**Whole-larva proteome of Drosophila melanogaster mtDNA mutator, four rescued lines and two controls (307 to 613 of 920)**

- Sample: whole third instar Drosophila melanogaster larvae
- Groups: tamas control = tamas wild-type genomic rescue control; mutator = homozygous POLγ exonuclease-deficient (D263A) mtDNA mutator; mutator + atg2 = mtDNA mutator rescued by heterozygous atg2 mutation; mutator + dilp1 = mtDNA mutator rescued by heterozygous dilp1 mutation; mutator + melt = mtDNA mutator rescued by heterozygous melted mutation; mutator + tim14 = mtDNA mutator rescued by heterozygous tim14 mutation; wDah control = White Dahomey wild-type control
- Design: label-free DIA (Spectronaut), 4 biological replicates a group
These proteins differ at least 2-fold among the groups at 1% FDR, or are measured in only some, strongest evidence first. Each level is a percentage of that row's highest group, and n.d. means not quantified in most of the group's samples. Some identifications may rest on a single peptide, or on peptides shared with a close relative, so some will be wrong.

Gene	Description	tamas control	mutator	mutator + atg2	mutator + dilp1	mutator + melt	mutator + tim14	wDah control
CT28495	GH22994p	48	100	46	42	34	45	55
anon-WO0140519.73	CG7953 protein	56	23	58	49	100	99	52
Dmel\CG5810	Uncharacterized protein	26	31	40	44	100	59	23
Dmel\CG15534	Sphingomyelin phosphodiesterase	39	30	43	52	75	100	24
Dmel\CG9265	FI23927p1	28	31	37	42	100	63	26
Dmel\CG11158	RH22417p	48	48	73	100	94	87	35
ND-13B	NADH dehydrogenase (Ubiquinone) 13 kDa B subunit	100	32	63	57	53	69	86
Noc2	Nucleolar complex protein 2	100	80	55	62	80	26	90
Amy-p	Alpha-amylase A	36	20	52	88	88	100	95
Dmel\CG9498	FI04444p	88	39	56	72	100	64	66
sphe	trypsin	35	51	66	88	100	89	33
Had2	Beta hydroxy acid dehydrogenase 2	67	69	49	48	42	57	100
Cpr78Cb	Cuticular protein 78Cb, isoform A	38	58	46	66	100	90	16
mt:CoII	Cytochrome c oxidase subunit 2	100	45	39	51	51	44	92
bor	ATPase family AAA domain-containing protein 3A homolog	62	82	100	90	97	95	49
fax	Failed axon connections	84	100	52	44	37	46	76
Ugt37B1	RE52038p	57	45	81	69	100	66	26
Dmel\CG17110	N-acyl-aliphatic-L-amino acid amidohydrolase	100	82	59	55	39	54	70
Jhbp1	Juvenile hormone binding protein 1	68	29	52	45	100	42	35
Alas	5-aminolevulinate synthase	44	29	40	40	100	55	21
Muc26B	Mucin 26B	32	93	65	47	52	100	40
Mthfs	5-formyltetrahydrofolate cyclo-ligase	100	58	48	37	30	38	68
GH07925p	Short/branched chain specific acyl-CoA dehydrogenase, mitochondrial	47	58	70	90	96	100	49
EG:34F3.5	EG:34F3.5 protein	35	32	36	44	100	39	40
Orct	Organic cation transporter protein	100	41	62	43	73	36	100
Dmel\CG1236	Glyoxylate reductase/hydroxypyruvate reductase	72	72	57	47	39	43	100
Dmel\CG13325	GH20325p	n.d.	42	55	66	57	100	27
Lcp65Ad	Cuticle protein LCP65Ad	63	62	60	72	100	88	29
Dmel\CG3987	GH09123p	39	93	100	40	34	75	72
Baldspot	Very long chain fatty acid elongase 6	55	23	29	35	100	40	35
sNPF	Short neuropeptide F	23	59	71	100	75	89	18
COX5A	Cytochrome c oxidase subunit 5A, mitochondrial	100	47	46	55	67	54	97
Fuca	Putative alpha-L-fucosidase	49	100	74	64	31	66	65
Taldo	Probable transaldolase	100	46	42	42	76	45	80
Sord1	Sorbitol dehydrogenase	100	34	55	59	71	39	70
Cyp49a1	Probable cytochrome P450 49a1	42	31	68	59	100	95	15
Dmel\CG13323	IP04046p	38	94	70	97	85	100	40
Oatp58Dc	Solute carrier organic anion transporter family member	33	52	100	88	94	88	31
ND-B18	NADH dehydrogenase [ubiquinone] 1 beta subcomplex subunit 7	100	29	52	67	69	65	79
P5CS	Delta-1-pyrroline-5-carboxylate synthase	41	100	69	54	32	61	63
fon	Fondue, isoform B	62	62	64	40	31	58	100
NP15.6	NADH dehydrogenase [ubiquinone] 1 beta subcomplex subunit 11, mitochondrial	100	33	45	47	71	35	74
Pcp	Pupal cuticle protein	71	100	38	31	23	34	67
Cpr65Ay	Cuticular protein 65Ay	30	78	72	79	36	100	39
Dmel\CG15674	Uncharacterized protein, isoform A	23	38	30	47	53	100	24
vanin-like	Vanin-like protein 1	18	29	38	38	100	38	28
krz	Kurtz arrestin	100	93	39	80	83	72	82
vir-1	GH02216p	46	100	92	59	30	72	45
Faa	Fumarylacetoacetase	47	67	61	71	100	65	42
Alp9	alkaline phosphatase	28	99	55	62	100	72	31
Dmel\CG8768	GH17516p	51	81	100	85	34	76	44
iotaTry	Trypsin iota	55	63	77	75	92	100	36
LManIII	Alpha-mannosidase	41	20	60	76	100	77	40
Dmel\CG3706	EG:BACR7A4.20 protein	30	100	81	80	41	94	47
38B.13	FI02810p	97	61	76	93	44	100	23
Jheh2	Epoxide hydrolase	100	45	68	70	56	61	61
Dmel\CG18180	Peptidase S1 domain-containing protein	28	46	67	100	57	96	39
Cyp6w1	Probable cytochrome P450 6w1	100	37	73	73	71	69	66
aspr	Asperous, isoform B	38	100	60	74	70	83	40
ND-MLRQ	GEO09626p1	100	52	43	54	69	56	96
CysRS-m	Cysteine--tRNA ligase	34	70	71	100	97	93	48
Dmel\CG6870	GEO08203p1	93	60	50	32	29	17	100
Gns	SD21168p	36	100	48	73	36	61	39
Dmel\CG30373	GEO08456p1	64	53	85	100	89	75	37
mRpS7	Small ribosomal subunit protein uS7m	65	30	46	48	100	48	56
Mpped	Calcineurin-like phosphoesterase domain-containing protein	30	80	84	100	54	82	51
frac	Faulty attraction, isoform F	41	97	83	66	63	100	53
TotA	Protein Turandot A	21	100	71	41	17	41	69
Dmel\CG7300	Uncharacterized protein, isoform B	23	86	98	96	41	100	55
Cyp6a21	Probable cytochrome P450 6a21	52	46	83	100	95	86	49
Ag5r2	Venom allergen-1	20	45	53	100	56	94	26
Gcat	2-amino-3-ketobutyrate coenzyme A ligase, mitochondrial	61	54	95	100	84	80	42
Cchl	Holocytochrome c-type synthase	57	37	79	86	100	70	38
Dmel\CG1941	Acyltransferase	51	33	88	77	100	94	63
Cyt-b5-r	Cytochrome b5-related protein	65	41	84	97	100	93	64
Grip84	Gamma-tubulin complex component	59	82	100	39	31	55	77
cg2736	GH15894p	73	60	52	41	55	29	100
Cpr67Fb	Cuticular protein 67Fb	39	48	55	68	66	100	32
MESK4	LD15753p	100	42	46	33	25	28	81
Dmel\CG9782	RE04467p	93	29	62	49	49	44	100
Dmel\CG12964	IP14311p	53	68	90	74	96	100	28
BcDNA:LP01642	GEO09033p1	87	100	39	33	17	49	40
ninaD	FI02050p	45	29	76	94	100	83	84
Ctns	Cystinosin	27	65	86	100	89	57	56
Mlf	Myeloid leukemia factor	28	100	67	72	33	57	38
BcDNA:LP01183	CG8661 protein	54	55	83	94	n.d.	100	23
GstD2	Glutathione S-transferase D2	34	44	39	100	87	84	35
Uro	Uricase	32	39	92	100	90	85	33
deltaTry/gammaTry/CG30031	Trypsin delta	33	61	94	93	70	100	33
ND-B14.5B	NADH dehydrogenase [ubiquinone] 1 subunit C2	100	43	48	52	78	60	93
CT22515	RE24635p	72	70	67	74	100	79	45
slmb	Supernumerary limbs, isoform B	100	41	35	26	71	35	66
Dmel\CG13177	FI16906p1	100	86	52	27	19	72	87
kappaTry	trypsin	61	64	84	89	99	100	35
cer	Crammer	81	100	50	47	27	33	49
Cpr62Bc	Cuticular protein 62Bc, isoform A	42	75	53	66	83	100	30
Dmel\CG9988	FI09337p	n.d.	n.d.	100	92	18	20	n.d.
SLIRP2	GEO11133p1	62	69	73	93	100	90	36
Pen	Importin subunit alpha	55	80	61	32	33	37	100
Dmel\CG5921	Uncharacterized protein, isoform D	43	79	79	100	33	95	51
bcn92	LYR motif-containing protein 4 homolog	60	97	95	83	92	100	47
Dmel\CG4586	Acyl-coenzyme A oxidase	100	49	64	52	75	49	92
BEST:GH09055	Zinc carboxypeptidase A 1	100	83	84	55	44	76	99
Picot	Putative inorganic phosphate cotransporter	39	45	70	95	100	60	35
GstD8	Glutathione S transferase D8	37	58	51	65	100	83	39
Dmel\CG10559	CHK kinase-like domain-containing protein	40	35	76	100	88	76	39
Hacl	2-hydroxyacyl-CoA lyase	100	46	95	87	97	81	99
CG3884	RE21371p	45	53	67	76	87	100	51
CG5822	LP22840p	44	100	86	89	53	87	53
ND-AGGG	GEO11417p1	100	30	52	50	45	70	89
hiro	Retinoid-inducible serine carboxypeptidase	47	48	71	65	100	70	36
Reg-2	Rhythmically expressed gene 2 protein	91	70	65	54	37	61	100
CG13335	GEO02102p1	46	100	79	84	81	93	35
Syp	Syncrip, isoform R	88	67	65	54	47	44	100
COX5B	Cytochrome c oxidase subunit 5B, isoform A	100	50	43	56	60	56	91
FeCh	Ferrochelatase, mitochondrial	50	92	90	89	73	100	63
CG17896	Probable methylmalonate-semialdehyde/malonate-semialdehyde dehydrogenase [acylating], mitochondrial	60	65	77	95	100	85	45
Pu	GTP cyclohydrolase 1	100	59	53	40	48	34	90
Cpr65Ea	Cuticular protein 65Ea	54	63	48	76	77	100	30
Dmel\CG34165	HDC02560	40	63	62	100	25	98	41
Dmel\CG17752	LP04053p	30	26	21	37	100	59	29
Jon25Bi	Jonah 25Bi	26	28	38	54	100	44	47
Map60	LD02709p	74	82	84	49	37	47	100
Sdc	Syndecan	100	49	60	48	34	44	71
Dmel\CG12177	RE18811p	45	55	62	100	95	82	32
Oadh	Probable 2-oxoadipate dehydrogenase complex component E1 homolog	76	73	83	95	100	74	49
Pdxk	Pyridoxal kinase	45	88	75	82	80	100	42
anon-WO02059370.13	Carboxypeptidase	64	100	76	70	40	63	65
Hf	GH03980p	74	56	54	51	36	52	100
CtsF	Cathepsin F	97	100	56	48	36	61	78
Ugt302C1	GM04645p	50	74	100	96	90	93	47
Dmel\CG3520	FI21439p1	51	88	98	100	80	91	45
Qsox2	Sulfhydryl oxidase	50	100	61	58	34	62	52
obst-B	BcDNA.GH02976	79	42	64	62	100	51	59
Cyp12e1	Probable cytochrome P450 12e1, mitochondrial	36	100	69	87	61	90	74
t	Beta-alanyl-dopamine/carcinine hydrolase	51	76	100	91	95	87	44
Prx6c	1-Cys peroxiredoxin	61	100	88	90	99	77	36
Dmel\CG1637	Purple acid phosphatase	100	40	55	43	30	33	60
Dmel\CG5773	CG5773 protein	52	100	62	66	28	47	49
Cyp309a1	Probable cytochrome P450 309a1	60	33	63	88	100	80	41
mEFTs	Elongation factor Ts, mitochondrial	55	62	78	89	100	96	43
Cyp305a1	Probable cytochrome P450 305a1	28	28	38	70	100	68	32
Alg1	ALG1, chitobiosyldiphosphodolichol beta-mannosyltransferase	24	32	86	100	71	66	26
Cpr65Aw	Cuticular protein 65Aw, isoform A	89	25	62	50	24	23	100
GstE10	Glutathione S transferase E10, isoform A	42	63	100	89	88	93	91
Dmel\CG7214	HL02931p	23	62	85	60	61	100	34
epsilonTry	Trypsin epsilon	28	36	32	60	65	100	30
trol	Terribly reduced optic lobes, isoform AU	43	100	82	38	35	70	85
Mp20	Muscle-specific protein 20	78	57	66	59	48	54	100
CG13665	CHK kinase-like domain-containing protein	61	40	80	93	100	95	50
salt	FI19428p1	32	29	52	60	100	59	51
Hrs	Hepatocyte growth factor-regulated tyrosine kinase substrate	100	67	60	51	48	57	90
Hyccin	GH21176p	100	46	47	34	28	32	66
GstE3	FI01423p	50	64	69	66	100	71	44
Dmel\CG4962	GEO07736p1	36	100	68	50	25	60	32
TfIIFbeta	General transcription factor IIF subunit 2	65	88	87	57	28	61	100
Dmel\CG5376	Uncharacterized protein	77	38	70	79	100	78	93
cype	Cyclope, isoform A	100	45	44	49	53	60	89
Cpr78Ca	Cuticular protein 78Ca	46	100	77	60	40	85	87
betaTub60D	Tubulin beta chain	57	100	39	40	56	48	39
sals	GH01093p	69	68	51	39	37	45	100
tapas	MIP19735p	49	44	49	44	42	45	100
Dmel\CG8726	PX domain-containing protein kinase-like protein	25	96	71	42	n.d.	48	100
GstD6	Glutathione S-transferase D6	26	44	71	92	100	85	28
mfas	MIP15217p	49	100	60	56	47	82	46
OtopLa	Otopetrin-like a, isoform A	59	92	84	100	85	88	40
Dmel\CG15739	RE04130p	56	58	94	91	63	100	38
Mo25	Protein Mo25	69	81	76	59	46	68	100
rgn	Regeneration, isoform B	47	76	82	82	61	100	38
Dmel\CG10562	GH10454p	47	49	49	79	83	100	36
His1	Histone H1	88	56	77	58	48	53	100
Npc2g	Niemann-Pick type C-2g, isoform A	100	50	34	34	34	46	44
Alr	Sulfhydryl oxidase	46	100	90	95	87	85	45
Dmel\CG17776	GEO10196p1	57	23	100	72	52	61	30
Dmel\CG31086	Uncharacterized protein, isoform A	48	58	83	97	93	100	40
CG12634	Uncharacterized protein, isoform F	52	60	55	68	100	73	44
Idh	Isocitrate dehydrogenase [NADP]	68	60	73	87	100	69	47
mRpL38	Large ribosomal subunit protein mL38	79	42	77	76	100	64	62
Dmel\CG14258	Uncharacterized protein	100	66	46	34	28	27	51
Dmel\CG10914	RE23670p	36	47	58	58	100	41	31
sloth2	Ubiquinol-cytochrome c reductase complex assembly factor 6	52	47	72	81	100	57	38
Dbp80	DEAD-box helicase Dbp80	63	100	82	62	47	63	81
ND-51L1	NADH dehydrogenase [ubiquinone] flavoprotein 1, mitochondrial	100	43	43	44	58	57	81
Tes	Testin	70	88	84	66	40	61	100
Cys	Cystatin-like protein	46	87	77	87	54	100	43
edin	Elevated during infection	n.d.	35	n.d.	100	81	71	25
mt:ND5	NADH-ubiquinone oxidoreductase chain 5	100	45	49	56	46	77	90
Vamp7	Vesicle-associated membrane protein 7	78	81	63	55	41	51	100
Hml	Hemolectin, isoform A	55	98	70	28	32	57	100
Tep1	TEP1-F	36	100	68	60	61	29	24
Dmel\CG2065	NADP-retinol dehydrogenase	70	38	67	100	97	92	43
Dmel\CG8952	Peptidase S1 domain-containing protein	48	50	80	91	66	100	36
Dmel\CG16749	RE08710p	59	35	60	63	100	80	70
ry	Xanthine dehydrogenase	100	63	41	59	64	67	97
Dmel\CG2157	LP02042p	41	77	62	63	56	100	51
Nmda1	GH12715p	100	76	95	100	40	71	99
DmelL1	LP08709p	100	25	23	24	72	34	87
CRIF	Large ribosomal subunit protein mL64	90	37	76	74	100	56	52
Obp56d	General odorant-binding protein 56d	100	62	49	41	54	42	71
Pcyt1	choline-phosphate cytidylyltransferase	28	36	55	59	100	51	49
Shawn	Solute carrier family 25 protein Shawn	46	95	100	87	53	97	51
Dmel\CG15221	Major facilitator superfamily (MFS) profile domain-containing protein	36	37	56	67	100	87	27
Dmel\CG31974	AT24407p	56	52	71	80	98	100	42
l(2)k05911	Phenoloxidase-activating factor 2	100	76	50	31	26	38	87
Dmel\CG7054	GH14779p	44	90	77	75	100	96	49
CG30022;CG30023	Persulfide dioxygenase ETHE1, mitochondrial	48	99	80	91	81	100	64
Lsd-1	Lipid storage droplets surface-binding protein 1	63	80	73	54	26	54	100
CG31879	LD45607p	48	61	63	58	100	64	40
miple2	Midkine and pleiotrophin 2, isoform D	62	100	68	54	33	40	77
KFase	Kynurenine formamidase	100	49	72	67	65	51	93
Dmel\CG4020	Fatty acyl-CoA reductase	81	46	55	53	57	48	100
serp	FI03450p	54	35	79	72	100	73	56
LBR	Lamin-B receptor	82	70	75	62	45	63	100
Gld	Glucose dehydrogenase [FAD, quinone]	61	100	46	56	40	65	52
Swip-1	EF-hand domain-containing protein D2 homolog	64	100	61	61	62	76	46
COX7A	Cytochrome c oxidase subunit 7A, mitochondrial	100	49	48	61	57	60	93
l(2)efl	Protein lethal(2)essential for life	69	74	65	58	41	69	100
BG:DS01759.2	Uncharacterized protein, isoform A	35	100	64	62	40	80	46
Cyp4p3	Probable cytochrome P450 4p3	47	64	78	100	95	88	54
mod	DNA-binding protein modulo	97	88	49	79	100	73	98
Reg-5	Rhythmically expressed gene 5 protein	30	100	51	44	24	43	70
Peritrophin-15a	Peritrophin-15a	37	67	75	57	59	100	90
Dmel\CG13321	RE03883p	46	54	67	80	100	92	47
Gel	Gelsolin	100	91	68	60	48	68	100
Dmel\CG5506	LP12049p	36	72	51	100	88	98	64
AlaRS-m	Alanine--tRNA ligase, mitochondrial	46	61	68	80	100	84	38
Fatp1	long-chain-fatty-acid--CoA ligase	53	49	79	93	100	77	57
mPges2	FI02878p	48	71	87	100	43	77	50
Dmel\CG8927	Uncharacterized protein, isoform C	71	48	76	89	100	88	41
Dmel\CG9259	IP12580p1	32	40	51	52	100	60	75
Acph-1	acid phosphatase	58	100	66	59	42	62	68
Ugt37D1	FI03416p	40	61	80	93	69	100	44
ytr	U4/U6.U5 small nuclear ribonucleoprotein 27 kDa protein	70	75	100	68	33	54	78
Paics	Bifunctional phosphoribosylaminoimidazole carboxylase/phosphoribosylaminoimidazole succinocarboxamide synthetase	100	87	62	49	38	52	83
Dmel\CG9717	RE02508p	56	50	64	78	91	100	34
Rabex-5	Rabaptin-5-associated exchange factor for Rab5	60	67	68	42	30	47	100
Pepck2	Phosphoenolpyruvate carboxykinase [GTP]	38	100	79	90	65	70	30
CG2811	Putative gamma-glutamylcyclotransferase CG2811	62	64	89	84	100	73	40
BcDNA:RH68528	RH68528p	44	37	100	87	92	81	33
puml	1-acylglycerol-3-phosphate O-acyltransferase ABHD5	49	68	87	96	70	100	57
Dmel\CG10725	Chitin-binding type-2 domain-containing protein	28	51	33	100	42	64	43
Dmel\CG7255	Uncharacterized protein, isoform F	95	64	67	51	47	40	100
Oda	Ornithine decarboxylase antizyme	41	40	89	100	57	72	32
Cpr67Fa1	Cuticular protein 67Fa1	60	75	95	100	85	77	37
PH4alphaEFB	procollagen-proline 4-dioxygenase	52	39	36	46	100	45	68
speck	Arylalkylamine N-acetyltransferase 1	64	60	87	100	91	99	46
Gfat1	glutamine--fructose-6-phosphate transaminase (isomerizing)	71	33	46	40	100	47	70
l(3)87Df	Cytochrome c oxidase assembly protein COX20, mitochondrial	48	61	82	75	82	100	54
CAH2	carbonic anhydrase	44	100	66	76	69	92	52
GstO1	Glutathione S transferase O1	45	100	72	63	44	67	60
Mal-A1	Maltase A1	57	36	57	62	94	100	43
mTTF	Transcription termination factor, mitochondrial	97	38	59	60	57	69	100
Dmel\CG30495	NADP-retinol dehydrogenase	47	41	92	99	100	81	38
Acox57D-p	Acyl-coenzyme A oxidase	91	43	100	97	96	80	83
Cpr65Au	Cuticular protein 65Au, isoform A	38	100	88	82	29	55	73
Dmel\CG17574	GEO13417p1	83	76	38	45	67	54	100
Drip	Aquaporin	43	81	72	79	86	91	100
Dmel\CG9360	RH17287p	100	43	57	76	93	74	73
Cyp311a1	Probable cytochrome P450 311a1	38	61	75	100	81	80	46
prc	Pericardin	45	71	95	61	46	100	58
Coq3	Ubiquinone biosynthesis O-methyltransferase, mitochondrial	43	53	78	75	62	100	42
GstZ1	Probable maleylacetoacetate isomerase 1	74	88	69	76	100	92	34
Jon65Aiv	Jonah 65Aiv	41	71	99	100	93	95	49
Dmel\CG18585	Zinc carboxypeptidase A 1	46	49	80	84	53	100	40
GILT3	GILT-like protein 3	n.d.	n.d.	71	63	27	67	100
Dmel\CG18547	IP11040p	68	89	65	70	100	77	42
COX4	Cytochrome c oxidase subunit 4	97	50	43	50	66	55	100
nwk	Protein nervous wreck	34	74	79	67	55	100	54
Acp1	Adult cuticle protein 1	37	46	49	42	76	100	30
Ku80	ATP-dependent DNA helicase II subunit 2	30	100	45	46	35	40	29
Mal-A6	alpha-glucosidase	80	38	61	55	93	100	52
Dmel\CG15308	Uncharacterized protein, isoform C	55	100	70	47	69	92	26
Zmynd8	MYND-type zinc finger-containing chromatin reader Zmynd8	51	73	47	49	31	49	100
Dmel\CG14300	GEO11304p1	44	54	74	100	91	92	52
Dmel\CG18596	LP02352p	45	97	100	68	61	76	44
CG4456	Rhodanese domain-containing protein CG4456	72	82	51	76	99	100	44
Col4a1	Collagen alpha-1(IV) chain	50	100	91	38	47	80	78
Dmel\CG9917	FI17510p1	54	100	49	48	52	37	55
Dmel\CG4301	Phospholipid-transporting ATPase	46	67	71	81	73	100	57
Idgf1	Chitinase-like protein Idgf1	60	100	64	65	36	72	65
Vps2	RH72336p	61	100	64	59	37	56	86
Targ2	Terminal ADP-ribose protein glycohydrolase 2, isoform C	70	100	80	63	62	42	33
Dmel\CG6409	GH07049p	49	100	88	66	46	83	89
HnRNP-K	Heterogeneous nuclear ribonucleoprotein K, isoform C	74	90	89	62	43	64	100
PGRP-SC1a/PGRP-SC1b	Peptidoglycan-recognition protein SC1a	n.d.	38	19	94	19	100	n.d.
Dmel\CG10799	IP16508p	39	100	66	53	49	79	48
anon-AE003828.1	5-hydroxyisourate hydrolase	43	38	75	95	100	99	38
Smvt	FI02923p	43	38	73	79	100	84	73
Dmel\CG13605	LP20373p	51	28	64	56	31	87	100
verm	Vermiform, isoform I	71	40	68	71	100	75	55
CG14621	Solute carrier family 35 member E1 homolog	49	37	47	41	100	43	49
Dmel\CG7888	GH09436p	37	100	28	71	73	59	34
Plod	Procollagen-lysine,2-oxoglutarate 5-dioxygenase	71	49	47	55	100	51	68
Psn	Presenilin homolog	80	81	100	61	73	35	89
Hsp68	Heat shock protein 68	45	92	85	77	80	90	100
CT39634	Uncharacterized protein, isoform B	95	39	46	42	30	41	100
Ance-4	Angiotensin-converting enzyme	91	60	58	52	45	70	100
CG3857	Protein SMG9	49	53	50	29	31	47	100
Dmel\CG17855	IP09645p	69	42	87	100	54	76	49
Sirup	Succinate dehydrogenase assembly factor 4, mitochondrial	99	95	100	97	37	83	66
Npc2h	GEO08227p1	100	76	69	59	45	69	67
Dmel\CG34117	Protein FMC1 homolog	51	64	55	59	100	94	28
mRpS16	Small ribosomal subunit protein bS16m	72	33	67	100	96	66	61
Npc2a	NPC intracellular cholesterol transporter 2 homolog a	59	100	65	52	44	56	68
Irk1	Inwardly rectifying potassium channel 1, isoform E	43	60	45	57	45	100	35
tfc	RE15268p	76	43	100	83	86	67	39
cathD	Cathepsin D	78	100	61	60	36	57	75